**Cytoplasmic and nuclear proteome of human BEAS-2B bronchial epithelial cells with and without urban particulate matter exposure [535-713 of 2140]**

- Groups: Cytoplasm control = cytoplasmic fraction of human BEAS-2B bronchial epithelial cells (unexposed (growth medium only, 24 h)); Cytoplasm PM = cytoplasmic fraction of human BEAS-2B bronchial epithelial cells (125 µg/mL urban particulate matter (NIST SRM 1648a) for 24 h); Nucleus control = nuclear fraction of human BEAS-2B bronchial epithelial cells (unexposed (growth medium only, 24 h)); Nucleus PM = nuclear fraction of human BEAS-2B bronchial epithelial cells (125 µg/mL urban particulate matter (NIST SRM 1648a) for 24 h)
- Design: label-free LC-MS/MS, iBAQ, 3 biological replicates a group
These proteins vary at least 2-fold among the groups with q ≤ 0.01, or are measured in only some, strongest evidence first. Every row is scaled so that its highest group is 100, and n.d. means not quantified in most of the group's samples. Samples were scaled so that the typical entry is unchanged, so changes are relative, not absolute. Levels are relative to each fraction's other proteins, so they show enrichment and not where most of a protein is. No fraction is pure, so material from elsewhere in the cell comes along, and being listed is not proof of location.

| gene | Cytoplasm control | Cytoplasm PM | Nucleus control | Nucleus PM |
| --- | --- | --- | --- | --- |
| SNRPE | 12 | 14 | 75 | 100 |
| PPP1R8 | 9 | 7 | 95 | 100 |
| NCKAP1 | 15 | 18 | 94 | 100 |
| PGK1 | 83 | 100 | 17 | 20 |
| HEXA | 100 | 88 | n.d. | 6 |
| MYOF | 90 | 100 | 12 | 24 |
| ANXA5 | 97 | 100 | 18 | 21 |
| ERCC2 | 9 | 5 | 100 | 90 |
| DHFR | 92 | 100 | 10 | 10 |
| TBL1XR1 | 12 | 10 | 99 | 100 |
| IDH1 | 90 | 100 | 11 | 18 |
| KRR1 | n.d. | 7 | 100 | 74 |
| COPG1 | 100 | 69 | 11 | 15 |
| RPL12 | 90 | 100 | 14 | 15 |
| CAPG | 83 | 100 | 9 | 10 |
| TMA16 | n.d. | 11 | 100 | 48 |
| NASP | 97 | 100 | 16 | 20 |
| NLN | 78 | 100 | 11 | 11 |
| IPO11 | 98 | 100 | 10 | 14 |
| SLC7A5 | 47 | 100 | 13 | 25 |
| DNAJB12 | 100 | 95 | 6 | 6 |
| PARN | 6 | n.d. | 69 | 100 |
| PCM1 | 3 | 28 | 100 | 33 |
| GOT2 | 78 | 100 | 11 | 12 |
| TPI1 | 76 | 100 | 14 | 14 |
| ALDH1B1 | 82 | 100 | 7 | n.d. |
| ACADM | 68 | 100 | n.d. | 7 |
| SGTA | 88 | 100 | 4 | 11 |
| TTC1 | 71 | 100 | n.d. | 8 |
| GNPDA1 | 88 | 100 | n.d. | 10 |
| PLCB3 | 15 | 13 | 100 | 80 |
| TGFBR2 | 100 | 12 | 5 | n.d. |
| RTCB | 16 | 24 | 100 | 96 |
| ACSS2 | 100 | 92 | n.d. | 8 |
| ME2 | 95 | 100 | n.d. | 12 |
| CHD1L | n.d. | 6 | 100 | 97 |
| DNAJC8 | 22 | 16 | 76 | 100 |
| STAU1 | 100 | 58 | n.d. | 11 |
| ADK | 100 | 93 | 9 | 20 |
| PPIP5K2 | n.d. | 6 | 82 | 100 |
| RAVER1 | 6 | 10 | 72 | 100 |
| MAP2K2 | 100 | 71 | 10 | 23 |
| TJP1 | 12 | 12 | 73 | 100 |
| EWSR1 | 10 | 12 | 100 | 74 |
| NUDT5 | 96 | 100 | 15 | 13 |
| GSR | 70 | 100 | 11 | 8 |
| SEC23IP | 97 | 100 | 9 | 11 |
| FSCN1 | 20 | 16 | 68 | 100 |
| ATP2B1 | 83 | 100 | 6 | 20 |
| KRT18 | 23 | 19 | 100 | 60 |
| FKBP10 | 100 | 100 | 12 | 10 |
| GNL3 | n.d. | 7 | 100 | 77 |
| SRRT | 19 | 18 | 100 | 90 |
| TIGAR | 100 | 88 | n.d. | 9 |
| EFTUD2 | 19 | 21 | 88 | 100 |
| TP53 | 11 | 12 | 70 | 100 |
| RAP1GDS1 | 100 | 64 | n.d. | 8 |
| DSTN | 94 | 100 | 21 | 11 |
| HTATSF1 | 8 | 10 | 100 | 71 |
| SRSF6 | 18 | 18 | 96 | 100 |
| NANS | 99 | 100 | 20 | 13 |
| EZR | 20 | 23 | 100 | 94 |
| MTHFD1L | 11 | 21 | 30 | 100 |
| PSMB1 | 97 | 100 | 15 | 12 |
| EPS15L1 | 9 | 10 | 84 | 100 |
| PPFIBP1 | 9 | 4 | 100 | 52 |
| AP2A1 | 25 | 14 | 75 | 100 |
| AFDN | 9 | 6 | 100 | 87 |
| GYG1 | 57 | 100 | 7 | 9 |
| SRRM2 | 14 | 14 | 85 | 100 |
| ATL3 | 100 | 70 | n.d. | 9 |
| XRCC6 | 21 | 23 | 83 | 100 |
| PSMA2 | 94 | 100 | 7 | 10 |
| DNAAF5 | 100 | 88 | 8 | 16 |
| NUDC | 85 | 100 | 17 | 27 |
| ZMPSTE24 | 90 | 100 | 13 | 10 |
| PDE12 | 91 | 100 | 9 | 9 |
| ZC3H4 | 14 | 6 | 100 | 48 |
| NRDC | 100 | 72 | 8 | 11 |
| SYNCRIP | 21 | 21 | 87 | 100 |
| GSDME | 100 | 83 | 7 | n.d. |
| XRCC5 | 20 | 22 | 82 | 100 |
| HEXB | 64 | 100 | 7 | 15 |
| FTO | 100 | 70 | 9 | 23 |
| CD99 | 100 | 7 | n.d. | n.d. |
| RAB34 | 100 | 82 | 10 | 13 |
| SMC4 | 19 | 18 | 100 | 87 |
| TM9SF4 | 71 | 100 | 10 | 10 |
| PPP3R1 | 100 | 58 | 13 | 32 |
| PSMB7 | 60 | 100 | 7 | 10 |
| ETFB | 68 | 100 | 14 | 17 |
| PPP1R12A | 16 | 16 | 58 | 100 |
| COPG2 | 75 | 100 | 10 | 35 |
| LAMP2 | 92 | 100 | 19 | 15 |
| PEG10 | 65 | 16 | 100 | 11 |
| TJP2 | 20 | 15 | 97 | 100 |
| TRIM33 | 10 | 15 | 100 | 75 |
| ATP6V1E1 | 100 | 85 | n.d. | 8 |
| PGM1 | 96 | 100 | 8 | 11 |
| RANGAP1 | 32 | 17 | 100 | 88 |
| ACBD3 | 86 | 100 | 7 | 13 |
| CPD | 72 | 100 | 7 | n.d. |
| CTSD | 100 | 92 | 22 | 16 |
| ADH5 | 80 | 100 | 10 | 20 |
| AP2M1 | 25 | 18 | 80 | 100 |
| FBL | 20 | 7 | 100 | 59 |
| MPDU1 | 99 | 100 | 20 | 13 |
| ENOPH1 | 91 | 100 | n.d. | 11 |
| FASN | 100 | 86 | 21 | 20 |
| SCRN1 | 92 | 100 | 7 | 16 |
| CYFIP1 | 19 | 23 | 100 | 91 |
| ATP2A2 | 80 | 100 | 15 | 20 |
| PHLDB2 | 7 | 11 | 100 | 31 |
| HUWE1 | 100 | 98 | 3 | 8 |
| DNMBP | 6 | n.d. | 30 | 100 |
| EGFR | 100 | 95 | 13 | 11 |
| MCMBP | 89 | 100 | 9 | 13 |
| LSS | 100 | 92 | 14 | 18 |
| POP1 | 20 | 6 | 100 | 66 |
| CDK7 | 9 | 10 | 95 | 100 |
| PTGR1 | 93 | 100 | 10 | 21 |
| CALU | 81 | 100 | 11 | 12 |
| DIMT1 | 15 | 19 | 100 | 97 |
| ANXA3 | 95 | 100 | 16 | 13 |
| ANXA1 | 97 | 100 | 20 | 24 |
| LEO1 | 12 | 13 | 100 | 88 |
| CDC23 | 22 | 11 | 100 | 99 |
| AKAP8 | 6 | 6 | 90 | 100 |
| ANXA6 | 100 | 94 | 20 | 25 |
| FLNA | 21 | 21 | 83 | 100 |
| SUCLG2 | 81 | 100 | 11 | 16 |
| SQSTM1 | 33 | 100 | 17 | 53 |
| ALDH7A1 | 100 | 97 | 12 | 27 |
| DUT | 89 | 100 | 7 | 11 |
| AP2A2 | 21 | 15 | 64 | 100 |
| ERC1 | 11 | 8 | 100 | 66 |
| FANCI | 15 | 12 | 68 | 100 |
| PPP1CA | 18 | 18 | 86 | 100 |
| AHCY | 95 | 100 | 20 | 27 |
| SLC16A3 | 100 | 87 | 11 | 7 |
| PRPSAP1 | 100 | 83 | 10 | 19 |
| RAB11B/RAB11A | 100 | 96 | 16 | 20 |
| CAP1 | 97 | 100 | 21 | 26 |
| SACM1L | 85 | 100 | 15 | 11 |
| IARS1 | 81 | 100 | 19 | 33 |
| ANAPC4 | 8 | n.d. | 65 | 100 |
| MDH1 | 100 | 100 | 18 | 29 |
| ENAH | 22 | 18 | 100 | 91 |
| PI4K2A | 100 | 77 | 7 | 7 |
| SCARB2 | 100 | 96 | 9 | n.d. |
| ATIC | 79 | 100 | 20 | 30 |
| NMD3 | 9 | 16 | 100 | 100 |
| LMAN1 | 82 | 100 | n.d. | 10 |
| RPS15A | 100 | 85 | 13 | 17 |
| VBP1 | 65 | 100 | n.d. | 9 |
| ECHS1 | 68 | 100 | 16 | 16 |
| PSMD2 | 84 | 100 | 21 | 19 |
| KIF23 | 11 | 11 | 100 | 84 |
| DST | 5 | 5 | 100 | 69 |
| ERAL1 | 100 | 57 | 6 | 7 |
| RPRD1B | 19 | 21 | 100 | 99 |
| VAT1 | 73 | 100 | 13 | 23 |
| RTN4 | 78 | 100 | 18 | 17 |
| EFHD2 | 21 | 23 | 80 | 100 |
| FUBP3 | 5 | 7 | 36 | 100 |
| PPP1R7 | 89 | 100 | 21 | 17 |
| MAT2A | 64 | 100 | 10 | 17 |
| TGM2 | 100 | 74 | 25 | 19 |
| CARM1 | 72 | 100 | 16 | 16 |
| MMS19 | 100 | 81 | 12 | 13 |
| SURF4 | 79 | 100 | 18 | 13 |
| CLIC1 | 88 | 100 | 18 | 19 |
| CNOT7 | 7 | 8 | 100 | 92 |
| G6PD | 89 | 100 | 21 | 29 |
| GGT5 | 100 | 48 | 23 | 7 |
| GSTM3 | 80 | 100 | 12 | 13 |
| MYDGF | 65 | 100 | 9 | 11 |
| RAB3D | 100 | 59 | 16 | 6 |
| IFITM3 | 100 | 78 | 16 | 16 |